Proteome of wild-type and Usp30-knockout mouse cytotoxic T lymphocytes at rest, after TCR restimulation, and with cycloheximide (1 to 119 of 954)

Mouse CD8+ cytotoxic T lymphocytes were activated in vitro and kept in IL-2, then either left alone or restimulated for 4.5 h on plate-bound anti-CD3, with or without the protein synthesis inhibitor cycloheximide. Cells were wild-type or lacked USP30, a deubiquitinase on the outer mitochondrial membrane that removes ubiquitin and so restrains mitophagy. Without USP30, the cells degrade most of their mitochondria. Because cycloheximide blocks cytosolic translation, proteins induced by TCR signalling should fail to rise in its presence.

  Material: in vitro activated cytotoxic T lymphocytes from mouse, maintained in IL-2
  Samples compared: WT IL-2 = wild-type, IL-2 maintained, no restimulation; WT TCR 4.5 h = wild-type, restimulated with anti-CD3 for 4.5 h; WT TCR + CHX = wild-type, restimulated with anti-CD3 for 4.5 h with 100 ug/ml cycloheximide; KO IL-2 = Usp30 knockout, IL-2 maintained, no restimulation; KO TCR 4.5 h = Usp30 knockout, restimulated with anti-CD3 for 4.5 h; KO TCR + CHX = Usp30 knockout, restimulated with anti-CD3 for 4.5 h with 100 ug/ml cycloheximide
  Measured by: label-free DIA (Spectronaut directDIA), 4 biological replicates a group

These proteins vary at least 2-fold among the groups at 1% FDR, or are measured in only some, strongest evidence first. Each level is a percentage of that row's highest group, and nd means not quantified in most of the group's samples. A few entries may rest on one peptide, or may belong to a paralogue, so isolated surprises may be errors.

  Ccnd2, G1/S-specific cyclin-D2 [P30280] | WT IL-2 = 47, WT TCR 4.5 h = 100, WT TCR + CHX = <1, KO IL-2 = 56, KO TCR 4.5 h = 95, KO TCR + CHX = <1
  Ifng, Interferon gamma [P01580] | WT IL-2 = 1, WT TCR 4.5 h = 100, WT TCR + CHX = 1, KO IL-2 = <1, KO TCR 4.5 h = 42, KO TCR + CHX = <1
  Egr2, E3 SUMO-protein ligase EGR2 [P08152] | WT IL-2 = <1, WT TCR 4.5 h = 100, WT TCR + CHX = nd, KO IL-2 = nd, KO TCR 4.5 h = 95, KO TCR + CHX = nd
  Furin, Furin [P23188] | WT IL-2 = 4, WT TCR 4.5 h = 100, WT TCR + CHX = <1, KO IL-2 = <1, KO TCR 4.5 h = 47, KO TCR + CHX = <1
  Herpud1, Homocysteine-responsive endoplasmic reticulum-resident ubiquitin-like domain member 1 protein [Q9JJK5] | WT IL-2 = 69, WT TCR 4.5 h = 100, WT TCR + CHX = nd, KO IL-2 = 37, KO TCR 4.5 h = 51, KO TCR + CHX = 1
  Mmadhc, Cobalamin trafficking protein CblD [Q99LS1] | WT IL-2 = 24, WT TCR 4.5 h = 27, WT TCR + CHX = <1, KO IL-2 = 76, KO TCR 4.5 h = 100, KO TCR + CHX = 50
  Ctla4, Cytotoxic T-lymphocyte protein 4 [P09793] | WT IL-2 = 36, WT TCR 4.5 h = 100, WT TCR + CHX = 6, KO IL-2 = 27, KO TCR 4.5 h = 67, KO TCR + CHX = 3
  Ndufa8, NADH dehydrogenase [ubiquinone] 1 alpha subcomplex subunit 8 [Q9DCJ5] | WT IL-2 = 94, WT TCR 4.5 h = 100, WT TCR + CHX = 78, KO IL-2 = 13, KO TCR 4.5 h = 20, KO TCR + CHX = 9
  Ndfip1, NEDD4 family-interacting protein 1 [Q8R0W6] | WT IL-2 = 68, WT TCR 4.5 h = 100, WT TCR + CHX = 4, KO IL-2 = 43, KO TCR 4.5 h = 65, KO TCR + CHX = 2
  Srxn1, Sulfiredoxin-1 [Q9D975] | WT IL-2 = 6, WT TCR 4.5 h = 37, WT TCR + CHX = 1, KO IL-2 = 10, KO TCR 4.5 h = 100, KO TCR + CHX = 7
  Coq4, Ubiquinone biosynthesis protein COQ4 homolog, mitochondrial [Q8BGB8] | WT IL-2 = 87, WT TCR 4.5 h = 100, WT TCR + CHX = 87, KO IL-2 = 4, KO TCR 4.5 h = 9, KO TCR + CHX = 4
  Il2rg, Cytokine receptor common subunit gamma [P34902] | WT IL-2 = 87, WT TCR 4.5 h = 100, WT TCR + CHX = 17, KO IL-2 = 64, KO TCR 4.5 h = 83, KO TCR + CHX = 4
  Cox6b1, Cytochrome c oxidase subunit 6B1 [P56391] | WT IL-2 = 87, WT TCR 4.5 h = 100, WT TCR + CHX = 89, KO IL-2 = 14, KO TCR 4.5 h = 16, KO TCR + CHX = 12
  Mtco2, Cytochrome c oxidase subunit 2 [P00405] | WT IL-2 = 87, WT TCR 4.5 h = 100, WT TCR + CHX = 91, KO IL-2 = 13, KO TCR 4.5 h = 16, KO TCR + CHX = 15
  Mrpl22, Large ribosomal subunit protein uL22m [Q8BU88] | WT IL-2 = 88, WT TCR 4.5 h = 100, WT TCR + CHX = 80, KO IL-2 = 10, KO TCR 4.5 h = 15, KO TCR + CHX = 6
  Mrpl41, Large ribosomal subunit protein mL41 [Q9CQN7] | WT IL-2 = 89, WT TCR 4.5 h = 97, WT TCR + CHX = 100, KO IL-2 = 8, KO TCR 4.5 h = 13, KO TCR + CHX = 11
  Mrps33, Small ribosomal subunit protein mS33 [Q9D2R8] | WT IL-2 = 84, WT TCR 4.5 h = 100, WT TCR + CHX = 99, KO IL-2 = 9, KO TCR 4.5 h = 13, KO TCR + CHX = 10
  Cox4i1, Cytochrome c oxidase subunit 4 isoform 1, mitochondrial [P19783] | WT IL-2 = 90, WT TCR 4.5 h = 100, WT TCR + CHX = 91, KO IL-2 = 14, KO TCR 4.5 h = 19, KO TCR + CHX = 14
  Mrps11, Small ribosomal subunit protein uS11m [Q9DCA2] | WT IL-2 = 85, WT TCR 4.5 h = 100, WT TCR + CHX = 85, KO IL-2 = 9, KO TCR 4.5 h = 10, KO TCR + CHX = 4
  Fdx2, Ferredoxin-2, mitochondrial [Q9CPW2] | WT IL-2 = 100, WT TCR 4.5 h = 99, WT TCR + CHX = 56, KO IL-2 = 11, KO TCR 4.5 h = 15, KO TCR + CHX = 2
  Mrpl23, Large ribosomal subunit protein uL23m [O35972] | WT IL-2 = 90, WT TCR 4.5 h = 100, WT TCR + CHX = 92, KO IL-2 = 15, KO TCR 4.5 h = 18, KO TCR + CHX = 9
  Nr4a2, Nuclear receptor subfamily 4 group A member 2 [Q06219] | WT IL-2 = 1, WT TCR 4.5 h = 58, WT TCR + CHX = 8, KO IL-2 = 6, KO TCR 4.5 h = 100, KO TCR + CHX = 3
  Mrpl9, Large ribosomal subunit protein bL9m [Q99N94] | WT IL-2 = 93, WT TCR 4.5 h = 100, WT TCR + CHX = 95, KO IL-2 = 15, KO TCR 4.5 h = 19, KO TCR + CHX = 11
  Nr4a3, Nuclear receptor subfamily 4 group A member 3 [Q9QZB6] | WT IL-2 = 2, WT TCR 4.5 h = 78, WT TCR + CHX = 2, KO IL-2 = 6, KO TCR 4.5 h = 100, KO TCR + CHX = 4
  Mrpl15, Large ribosomal subunit protein uL15m [Q9CPR5] | WT IL-2 = 91, WT TCR 4.5 h = 100, WT TCR + CHX = 92, KO IL-2 = 15, KO TCR 4.5 h = 19, KO TCR + CHX = 9
  Mrpl13, Large ribosomal subunit protein uL13m [Q9D1P0] | WT IL-2 = 86, WT TCR 4.5 h = 100, WT TCR + CHX = 91, KO IL-2 = 11, KO TCR 4.5 h = 16, KO TCR + CHX = 6
  Micos13, MICOS complex subunit MIC13 [Q8R404] | WT IL-2 = 87, WT TCR 4.5 h = 100, WT TCR + CHX = 89, KO IL-2 = 8, KO TCR 4.5 h = 11, KO TCR + CHX = 10
  Ak2, Adenylate kinase 2, mitochondrial [Q9WTP6] | WT IL-2 = 97, WT TCR 4.5 h = 100, WT TCR + CHX = 100, KO IL-2 = 16, KO TCR 4.5 h = 19, KO TCR + CHX = 15
  Chchd1, Small ribosomal subunit protein mS37 [Q9CQA6] | WT IL-2 = 94, WT TCR 4.5 h = 100, WT TCR + CHX = 100, KO IL-2 = 2, KO TCR 4.5 h = 4, KO TCR + CHX = 5
  Mrps12, Small ribosomal subunit protein uS12m [O35680] | WT IL-2 = 95, WT TCR 4.5 h = 100, WT TCR + CHX = 97, KO IL-2 = 5, KO TCR 4.5 h = 7, KO TCR + CHX = 6
  Cst3, Cystatin-C [P21460] | WT IL-2 = 100, WT TCR 4.5 h = 94, WT TCR + CHX = 4, KO IL-2 = 31, KO TCR 4.5 h = 42, KO TCR + CHX = nd
  Mrpl14, Large ribosomal subunit protein uL14m [Q9D1I6] | WT IL-2 = 100, WT TCR 4.5 h = 99, WT TCR + CHX = 98, KO IL-2 = 14, KO TCR 4.5 h = 16, KO TCR + CHX = 13
  Cmc1, COX assembly mitochondrial protein homolog [Q9CPZ8] | WT IL-2 = 100, WT TCR 4.5 h = 98, WT TCR + CHX = 74, KO IL-2 = 15, KO TCR 4.5 h = 17, KO TCR + CHX = 10
  Clpx, ATP-dependent clpX-like chaperone, mitochondrial [Q9JHS4] | WT IL-2 = 88, WT TCR 4.5 h = 100, WT TCR + CHX = 84, KO IL-2 = 14, KO TCR 4.5 h = 18, KO TCR + CHX = 11
  Ndufb3, NADH dehydrogenase [ubiquinone] 1 beta subcomplex subunit 3 [Q9CQZ6] | WT IL-2 = 87, WT TCR 4.5 h = 100, WT TCR + CHX = 82, KO IL-2 = 11, KO TCR 4.5 h = 17, KO TCR + CHX = 6
  Atp5mj, ATP synthase F(0) complex subunit j, mitochondrial [P56379] | WT IL-2 = 91, WT TCR 4.5 h = 100, WT TCR + CHX = 94, KO IL-2 = 9, KO TCR 4.5 h = 19, KO TCR + CHX = 14
  Chchd7, Coiled-coil-helix-coiled-coil-helix domain-containing protein 7 [Q8K2Q5] | WT IL-2 = 100, WT TCR 4.5 h = 98, WT TCR + CHX = 97, KO IL-2 = 10, KO TCR 4.5 h = 8, KO TCR + CHX = 7
  Cisd3, CDGSH iron-sulfur domain-containing protein 3, mitochondrial [B1AR13] | WT IL-2 = 100, WT TCR 4.5 h = 94, WT TCR + CHX = 93, KO IL-2 = 8, KO TCR 4.5 h = 7, KO TCR + CHX = 7
  Pycr2, Pyrroline-5-carboxylate reductase 2 [Q922Q4] | WT IL-2 = 95, WT TCR 4.5 h = 98, WT TCR + CHX = 100, KO IL-2 = 15, KO TCR 4.5 h = 20, KO TCR + CHX = 16
  Endog, Endonuclease G, mitochondrial [O08600] | WT IL-2 = 100, WT TCR 4.5 h = 100, WT TCR + CHX = 75, KO IL-2 = 10, KO TCR 4.5 h = 13, KO TCR + CHX = 7
  Atp5me, ATP synthase F(0) complex subunit e, mitochondrial [Q06185] | WT IL-2 = 90, WT TCR 4.5 h = 100, WT TCR + CHX = 93, KO IL-2 = 17, KO TCR 4.5 h = 20, KO TCR + CHX = 15
  Rbis, Ribosomal biogenesis factor [Q0VG62] | WT IL-2 = 57, WT TCR 4.5 h = 100, WT TCR + CHX = nd, KO IL-2 = 47, KO TCR 4.5 h = 78, KO TCR + CHX = 2
  Ndufb10, NADH dehydrogenase [ubiquinone] 1 beta subcomplex subunit 10 [Q9DCS9] | WT IL-2 = 86, WT TCR 4.5 h = 100, WT TCR + CHX = 79, KO IL-2 = 19, KO TCR 4.5 h = 20, KO TCR + CHX = 15
  Mrps17, Small ribosomal subunit protein uS17m [Q9CQE3] | WT IL-2 = 93, WT TCR 4.5 h = 97, WT TCR + CHX = 100, KO IL-2 = 13, KO TCR 4.5 h = 16, KO TCR + CHX = 15
  Mrpl32, Large ribosomal subunit protein bL32m [Q9DCI9] | WT IL-2 = 90, WT TCR 4.5 h = 100, WT TCR + CHX = 90, KO IL-2 = 17, KO TCR 4.5 h = 19, KO TCR + CHX = 9
  Cebpb, CCAAT/enhancer-binding protein beta [P28033] | WT IL-2 = 39, WT TCR 4.5 h = 48, WT TCR + CHX = 5, KO IL-2 = 83, KO TCR 4.5 h = 100, KO TCR + CHX = 54
  Ptcd2, Pentatricopeptide repeat-containing protein 2, mitochondrial [Q8R3K3] | WT IL-2 = 100, WT TCR 4.5 h = 96, WT TCR + CHX = 97, KO IL-2 = 6, KO TCR 4.5 h = 13, KO TCR + CHX = 6
  Mrpl49, Large ribosomal subunit protein mL49 [Q9CQ40] | WT IL-2 = 92, WT TCR 4.5 h = 100, WT TCR + CHX = 98, KO IL-2 = 15, KO TCR 4.5 h = 22, KO TCR + CHX = 10
  Adam8, Disintegrin and metalloproteinase domain-containing protein 8 [Q05910] | WT IL-2 = 72, WT TCR 4.5 h = 100, WT TCR + CHX = 20, KO IL-2 = 64, KO TCR 4.5 h = 76, KO TCR + CHX = 9
  Higd1a, HIG1 domain family member 1A, mitochondrial [Q9JLR9] | WT IL-2 = 91, WT TCR 4.5 h = 100, WT TCR + CHX = 76, KO IL-2 = 16, KO TCR 4.5 h = 11, KO TCR + CHX = 8
  Sdhb, Succinate dehydrogenase [ubiquinone] iron-sulfur subunit, mitochondrial [Q9CQA3] | WT IL-2 = 93, WT TCR 4.5 h = 92, WT TCR + CHX = 100, KO IL-2 = 15, KO TCR 4.5 h = 17, KO TCR + CHX = 15
  Cox6c, Cytochrome c oxidase subunit 6C [Q9CPQ1] | WT IL-2 = 95, WT TCR 4.5 h = 100, WT TCR + CHX = 97, KO IL-2 = 13, KO TCR 4.5 h = 18, KO TCR + CHX = 12
  Irf8, Interferon regulatory factor 8 [P23611] | WT IL-2 = 31, WT TCR 4.5 h = 100, WT TCR + CHX = 9, KO IL-2 = 24, KO TCR 4.5 h = 74, KO TCR + CHX = 9
  Csf2, Granulocyte-macrophage colony-stimulating factor [P01587] | WT IL-2 = 2, WT TCR 4.5 h = 100, WT TCR + CHX = 2, KO IL-2 = nd, KO TCR 4.5 h = 43, KO TCR + CHX = 3
  Tufm, Elongation factor Tu, mitochondrial [Q8BFR5] | WT IL-2 = 87, WT TCR 4.5 h = 94, WT TCR + CHX = 100, KO IL-2 = 16, KO TCR 4.5 h = 20, KO TCR + CHX = 18
  Ndufb5, NADH dehydrogenase [ubiquinone] 1 beta subcomplex subunit 5, mitochondrial [Q9CQH3] | WT IL-2 = 89, WT TCR 4.5 h = 100, WT TCR + CHX = 80, KO IL-2 = 15, KO TCR 4.5 h = 21, KO TCR + CHX = 12
  Atp5mg, ATP synthase F(0) complex subunit g, mitochondrial [Q9CPQ8] | WT IL-2 = 85, WT TCR 4.5 h = 100, WT TCR + CHX = 94, KO IL-2 = 18, KO TCR 4.5 h = 21, KO TCR + CHX = 16
  Chchd2, Coiled-coil-helix-coiled-coil-helix domain-containing protein 2 [Q9D1L0] | WT IL-2 = 55, WT TCR 4.5 h = 62, WT TCR + CHX = 16, KO IL-2 = 91, KO TCR 4.5 h = 100, KO TCR + CHX = 53
  Yme1l1, ATP-dependent zinc metalloprotease YME1L1 [O88967] | WT IL-2 = 90, WT TCR 4.5 h = 100, WT TCR + CHX = 86, KO IL-2 = 15, KO TCR 4.5 h = 18, KO TCR + CHX = 13
  Mrps5, Small ribosomal subunit protein uS5m [Q99N87] | WT IL-2 = 90, WT TCR 4.5 h = 100, WT TCR + CHX = 93, KO IL-2 = 16, KO TCR 4.5 h = 19, KO TCR + CHX = 11
  Atp5f1a, ATP synthase F(1) complex subunit alpha, mitochondrial [Q03265] | WT IL-2 = 88, WT TCR 4.5 h = 94, WT TCR + CHX = 100, KO IL-2 = 20, KO TCR 4.5 h = 25, KO TCR + CHX = 21
  Ndufa11, NADH dehydrogenase [ubiquinone] 1 alpha subcomplex subunit 11 [Q9D8B4] | WT IL-2 = 93, WT TCR 4.5 h = 100, WT TCR + CHX = 89, KO IL-2 = 19, KO TCR 4.5 h = 26, KO TCR + CHX = 16
  Rdh13, Retinol dehydrogenase 13 [Q8CEE7] | WT IL-2 = 88, WT TCR 4.5 h = 100, WT TCR + CHX = 95, KO IL-2 = 6, KO TCR 4.5 h = 14, KO TCR + CHX = 7
  Ndufa5, NADH dehydrogenase [ubiquinone] 1 alpha subcomplex subunit 5 [Q9CPP6] | WT IL-2 = 93, WT TCR 4.5 h = 100, WT TCR + CHX = 89, KO IL-2 = 28, KO TCR 4.5 h = 32, KO TCR + CHX = 14
  Uqcrh, Cytochrome b-c1 complex subunit 6, mitochondrial [P99028] | WT IL-2 = 82, WT TCR 4.5 h = 100, WT TCR + CHX = 79, KO IL-2 = 18, KO TCR 4.5 h = 19, KO TCR + CHX = 17
  Slc25a4, ADP/ATP translocase 1 [P48962] | WT IL-2 = 91, WT TCR 4.5 h = 94, WT TCR + CHX = 100, KO IL-2 = 19, KO TCR 4.5 h = 23, KO TCR + CHX = 17
  Mrps21, Small ribosomal subunit protein bS21m [P58059] | WT IL-2 = 86, WT TCR 4.5 h = 99, WT TCR + CHX = 100, KO IL-2 = 7, KO TCR 4.5 h = 11, KO TCR + CHX = 10
  Cyba, Cytochrome b-245 light chain [Q61462] | WT IL-2 = 100, WT TCR 4.5 h = 82, WT TCR + CHX = 21, KO IL-2 = 62, KO TCR 4.5 h = 55, KO TCR + CHX = 6
  Phb2, Prohibitin-2 [O35129] | WT IL-2 = 87, WT TCR 4.5 h = 98, WT TCR + CHX = 100, KO IL-2 = 18, KO TCR 4.5 h = 22, KO TCR + CHX = 19
  Phb1, Prohibitin 1 [P67778] | WT IL-2 = 90, WT TCR 4.5 h = 96, WT TCR + CHX = 100, KO IL-2 = 19, KO TCR 4.5 h = 24, KO TCR + CHX = 20
  Mt-Cyb, Cytochrome b [P00158] | WT IL-2 = 97, WT TCR 4.5 h = 100, WT TCR + CHX = 100, KO IL-2 = 15, KO TCR 4.5 h = 20, KO TCR + CHX = 18
  Suclg1, Succinate--CoA ligase [ADP/GDP-forming] subunit alpha, mitochondrial [Q9WUM5] | WT IL-2 = 89, WT TCR 4.5 h = 93, WT TCR + CHX = 100, KO IL-2 = 19, KO TCR 4.5 h = 22, KO TCR + CHX = 19
  Fundc2, FUN14 domain-containing protein 2 [Q9D6K8] | WT IL-2 = 90, WT TCR 4.5 h = 100, WT TCR + CHX = 80, KO IL-2 = 15, KO TCR 4.5 h = 25, KO TCR + CHX = 11
  Gadd45gip1, Large ribosomal subunit protein mL64 [Q9CR59] | WT IL-2 = 93, WT TCR 4.5 h = 90, WT TCR + CHX = 100, KO IL-2 = 5, KO TCR 4.5 h = 13, KO TCR + CHX = 15
  mt-Co3, Cytochrome c oxidase subunit 3 [P00416] | WT IL-2 = 100, WT TCR 4.5 h = 94, WT TCR + CHX = 95, KO IL-2 = 9, KO TCR 4.5 h = 12, KO TCR + CHX = 10
  Agk, Acylglycerol kinase, mitochondrial [Q9ESW4] | WT IL-2 = 93, WT TCR 4.5 h = 99, WT TCR + CHX = 100, KO IL-2 = 19, KO TCR 4.5 h = 27, KO TCR + CHX = 22
  Atp5mf, ATP synthase F(0) complex subunit f, mitochondrial [P56135] | WT IL-2 = 94, WT TCR 4.5 h = 100, WT TCR + CHX = 94, KO IL-2 = 19, KO TCR 4.5 h = 23, KO TCR + CHX = 17
  Tomm40, Mitochondrial import receptor subunit TOM40 homolog [Q9QYA2] | WT IL-2 = 90, WT TCR 4.5 h = 100, WT TCR + CHX = 100, KO IL-2 = 22, KO TCR 4.5 h = 24, KO TCR + CHX = 19
  Mrpl51, Large ribosomal subunit protein mL51 [Q9CPY1] | WT IL-2 = 73, WT TCR 4.5 h = 100, WT TCR + CHX = 89, KO IL-2 = 6, KO TCR 4.5 h = 3, KO TCR + CHX = 2
  Isoc2a, Isochorismatase domain-containing protein 2A [P85094] | WT IL-2 = 92, WT TCR 4.5 h = 100, WT TCR + CHX = 94, KO IL-2 = 15, KO TCR 4.5 h = 20, KO TCR + CHX = 13
  Shmt2, Serine hydroxymethyltransferase, mitochondrial [Q9CZN7] | WT IL-2 = 93, WT TCR 4.5 h = 100, WT TCR + CHX = 100, KO IL-2 = 22, KO TCR 4.5 h = 26, KO TCR + CHX = 24
  Nt5dc2, 5'-nucleotidase domain containing 2 [A0A2I3BR81] | WT IL-2 = 85, WT TCR 4.5 h = 93, WT TCR + CHX = 100, KO IL-2 = 10, KO TCR 4.5 h = 19, KO TCR + CHX = 5
  Txnip, Thioredoxin-interacting protein [Q8BG60] | WT IL-2 = 100, WT TCR 4.5 h = 26, WT TCR + CHX = 9, KO IL-2 = 23, KO TCR 4.5 h = 6, KO TCR + CHX = 4
  Mrpl48, Large ribosomal subunit protein mL48 [Q8JZS9] | WT IL-2 = 100, WT TCR 4.5 h = 94, WT TCR + CHX = 96, KO IL-2 = 4, KO TCR 4.5 h = 12, KO TCR + CHX = 10
  Mrps24, Small ribosomal subunit protein uS3m [Q9CQV5] | WT IL-2 = 89, WT TCR 4.5 h = 100, WT TCR + CHX = 100, KO IL-2 = 17, KO TCR 4.5 h = 17, KO TCR + CHX = 17
  Timm23, Mitochondrial import inner membrane translocase subunit Tim23 [Q9WTQ8] | WT IL-2 = 82, WT TCR 4.5 h = 100, WT TCR + CHX = 58, KO IL-2 = 15, KO TCR 4.5 h = 24, KO TCR + CHX = 11
  Odc1, Ornithine decarboxylase [P00860] | WT IL-2 = 100, WT TCR 4.5 h = 71, WT TCR + CHX = 3, KO IL-2 = 10, KO TCR 4.5 h = 12, KO TCR + CHX = 2
  Mrpl55, Large ribosomal subunit protein mL55 [Q9CZ83] | WT IL-2 = 95, WT TCR 4.5 h = 97, WT TCR + CHX = 100, KO IL-2 = 19, KO TCR 4.5 h = 15, KO TCR + CHX = 9
  Slc25a5, ADP/ATP translocase 2 [P51881] | WT IL-2 = 85, WT TCR 4.5 h = 100, WT TCR + CHX = 100, KO IL-2 = 22, KO TCR 4.5 h = 29, KO TCR + CHX = 25
  Coq9, Ubiquinone biosynthesis protein COQ9, mitochondrial [Q8K1Z0] | WT IL-2 = 100, WT TCR 4.5 h = 77, WT TCR + CHX = 90, KO IL-2 = 5, KO TCR 4.5 h = 9, KO TCR + CHX = 4
  Ndufs3, NADH dehydrogenase [ubiquinone] iron-sulfur protein 3, mitochondrial [Q9DCT2] | WT IL-2 = 91, WT TCR 4.5 h = 100, WT TCR + CHX = 98, KO IL-2 = 24, KO TCR 4.5 h = 25, KO TCR + CHX = 20
  Stoml2, Stomatin-like protein 2, mitochondrial [Q99JB2] | WT IL-2 = 89, WT TCR 4.5 h = 95, WT TCR + CHX = 100, KO IL-2 = 22, KO TCR 4.5 h = 26, KO TCR + CHX = 22
  Lta, Lymphotoxin-alpha [P09225] | WT IL-2 = 32, WT TCR 4.5 h = 100, WT TCR + CHX = 3, KO IL-2 = 13, KO TCR 4.5 h = 28, KO TCR + CHX = 3
  Mrps23, Small ribosomal subunit protein mS23 [Q8VE22] | WT IL-2 = 90, WT TCR 4.5 h = 100, WT TCR + CHX = 94, KO IL-2 = 26, KO TCR 4.5 h = 26, KO TCR + CHX = 18
  Tmem160, Transmembrane protein 160 [Q9D938] | WT IL-2 = 94, WT TCR 4.5 h = 100, WT TCR + CHX = 98, KO IL-2 = 15, KO TCR 4.5 h = 21, KO TCR + CHX = 14
  Atp5mk, ATP synthase F(0) complex subunit k, mitochondrial [Q78IK2] | WT IL-2 = 84, WT TCR 4.5 h = 97, WT TCR + CHX = 100, KO IL-2 = 14, KO TCR 4.5 h = 19, KO TCR + CHX = 16
  Mtarc2, Mitochondrial amidoxime reducing component 2 [Q922Q1] | WT IL-2 = 93, WT TCR 4.5 h = 100, WT TCR + CHX = 95, KO IL-2 = 22, KO TCR 4.5 h = 28, KO TCR + CHX = 18
  Dlat, Dihydrolipoyllysine-residue acetyltransferase component of pyruvate dehydrogenase complex, mitochondrial [Q8BMF4] | WT IL-2 = 93, WT TCR 4.5 h = 90, WT TCR + CHX = 100, KO IL-2 = 22, KO TCR 4.5 h = 27, KO TCR + CHX = 24
  Timmdc1, Complex I assembly factor TIMMDC1, mitochondrial [Q8BUY5] | WT IL-2 = 90, WT TCR 4.5 h = 100, WT TCR + CHX = 79, KO IL-2 = 18, KO TCR 4.5 h = 19, KO TCR + CHX = 7
  Ndufa7, NADH dehydrogenase [ubiquinone] 1 alpha subcomplex subunit 7 [Q9Z1P6] | WT IL-2 = 99, WT TCR 4.5 h = 99, WT TCR + CHX = 100, KO IL-2 = 18, KO TCR 4.5 h = 19, KO TCR + CHX = 10
  Atp5f1c, ATP synthase F(1) complex subunit gamma, mitochondrial [Q91VR2] | WT IL-2 = 87, WT TCR 4.5 h = 95, WT TCR + CHX = 100, KO IL-2 = 19, KO TCR 4.5 h = 25, KO TCR + CHX = 21
  Acadl, Long-chain specific acyl-CoA dehydrogenase, mitochondrial [P51174] | WT IL-2 = 91, WT TCR 4.5 h = 95, WT TCR + CHX = 100, KO IL-2 = 21, KO TCR 4.5 h = 24, KO TCR + CHX = 21
  Slc25a40, Mitochondrial glutathione transporter SLC25A40 [Q8BGP6] | WT IL-2 = 89, WT TCR 4.5 h = 96, WT TCR + CHX = 100, KO IL-2 = 10, KO TCR 4.5 h = 41, KO TCR + CHX = 12
  Mrpl12, Large ribosomal subunit protein bL12m [Q9DB15] | WT IL-2 = 87, WT TCR 4.5 h = 95, WT TCR + CHX = 100, KO IL-2 = 20, KO TCR 4.5 h = 24, KO TCR + CHX = 20
  Mrpl21, Large ribosomal subunit protein bL21m [Q9D1N9] | WT IL-2 = 93, WT TCR 4.5 h = 100, WT TCR + CHX = 96, KO IL-2 = 26, KO TCR 4.5 h = 28, KO TCR + CHX = 21
  Ndufa9, NADH dehydrogenase [ubiquinone] 1 alpha subcomplex subunit 9, mitochondrial [Q9DC69] | WT IL-2 = 92, WT TCR 4.5 h = 100, WT TCR + CHX = 89, KO IL-2 = 27, KO TCR 4.5 h = 31, KO TCR + CHX = 21
  Ndufa10, NADH dehydrogenase [ubiquinone] 1 alpha subcomplex subunit 10, mitochondrial [Q99LC3] | WT IL-2 = 86, WT TCR 4.5 h = 100, WT TCR + CHX = 89, KO IL-2 = 22, KO TCR 4.5 h = 26, KO TCR + CHX = 16
  Uqcr10, Cytochrome b-c1 complex subunit 9 [Q8R1I1] | WT IL-2 = 91, WT TCR 4.5 h = 100, WT TCR + CHX = 95, KO IL-2 = 17, KO TCR 4.5 h = 26, KO TCR + CHX = 18
  Pdk1, [Pyruvate dehydrogenase (acetyl-transferring)] kinase isozyme 1, mitochondrial [Q8BFP9] | WT IL-2 = 99, WT TCR 4.5 h = 93, WT TCR + CHX = 100, KO IL-2 = 20, KO TCR 4.5 h = 20, KO TCR + CHX = 17
  Ndufaf5, Arginine-hydroxylase NDUFAF5, mitochondrial [A2APY7] | WT IL-2 = 86, WT TCR 4.5 h = 93, WT TCR + CHX = 100, KO IL-2 = 10, KO TCR 4.5 h = 16, KO TCR + CHX = 11
  Ndufs7, NADH dehydrogenase [ubiquinone] iron-sulfur protein 7, mitochondrial [Q9DC70] | WT IL-2 = 95, WT TCR 4.5 h = 100, WT TCR + CHX = 91, KO IL-2 = 17, KO TCR 4.5 h = 26, KO TCR + CHX = 15
  Pc, Pyruvate carboxylase, mitochondrial [Q05920] | WT IL-2 = 93, WT TCR 4.5 h = 91, WT TCR + CHX = 100, KO IL-2 = 21, KO TCR 4.5 h = 25, KO TCR + CHX = 19
  Hmgcr, 3-hydroxy-3-methylglutaryl-coenzyme A reductase [Q01237] | WT IL-2 = 45, WT TCR 4.5 h = 56, WT TCR + CHX = 7, KO IL-2 = 55, KO TCR 4.5 h = 100, KO TCR + CHX = 6
  Uqcrb, Cytochrome b-c1 complex subunit 7 [Q9D855] | WT IL-2 = 92, WT TCR 4.5 h = 100, WT TCR + CHX = 89, KO IL-2 = 15, KO TCR 4.5 h = 25, KO TCR + CHX = 16
  Apool, MICOS complex subunit Mic27 [Q78IK4] | WT IL-2 = 88, WT TCR 4.5 h = 86, WT TCR + CHX = 100, KO IL-2 = 15, KO TCR 4.5 h = 18, KO TCR + CHX = 15
  Afg3l1, Mitochondrial inner membrane m-AAA protease component AFG3L1 [Q920A7] | WT IL-2 = 97, WT TCR 4.5 h = 100, WT TCR + CHX = 96, KO IL-2 = 24, KO TCR 4.5 h = 24, KO TCR + CHX = 21
  Me2, NAD-dependent malic enzyme, mitochondrial [Q99KE1] | WT IL-2 = 91, WT TCR 4.5 h = 90, WT TCR + CHX = 100, KO IL-2 = 20, KO TCR 4.5 h = 20, KO TCR + CHX = 21
  Mrpl17, Large ribosomal subunit protein bL17m [Q9D8P4] | WT IL-2 = 100, WT TCR 4.5 h = 96, WT TCR + CHX = 94, KO IL-2 = 14, KO TCR 4.5 h = 21, KO TCR + CHX = 15
  Dap3, Small ribosomal subunit protein mS29 [Q9ER88] | WT IL-2 = 93, WT TCR 4.5 h = 100, WT TCR + CHX = 93, KO IL-2 = 22, KO TCR 4.5 h = 30, KO TCR + CHX = 19

Most mitochondrial proteins listed are lower in the knockout under all three conditions, many falling to a fifth of wild-type levels or less (Coq4, Chchd1 and Mrps12 to about a twentieth). These include mitoribosome subunits (Mrpl and Mrps families), cytochrome c oxidase subunits (Cox4i1, Cox6b1, Mtco2) and Coq4. TCR-induced proteins such as Ifng, Egr2, Nr4a3, Furin and Ctla4 rise sharply on restimulation and stay low with cycloheximide, whereas a few rows such as Gzmg, Gimap6 and Mmadhc are higher in knockout cells regardless of condition and may reflect genetic background as much as USP30 loss.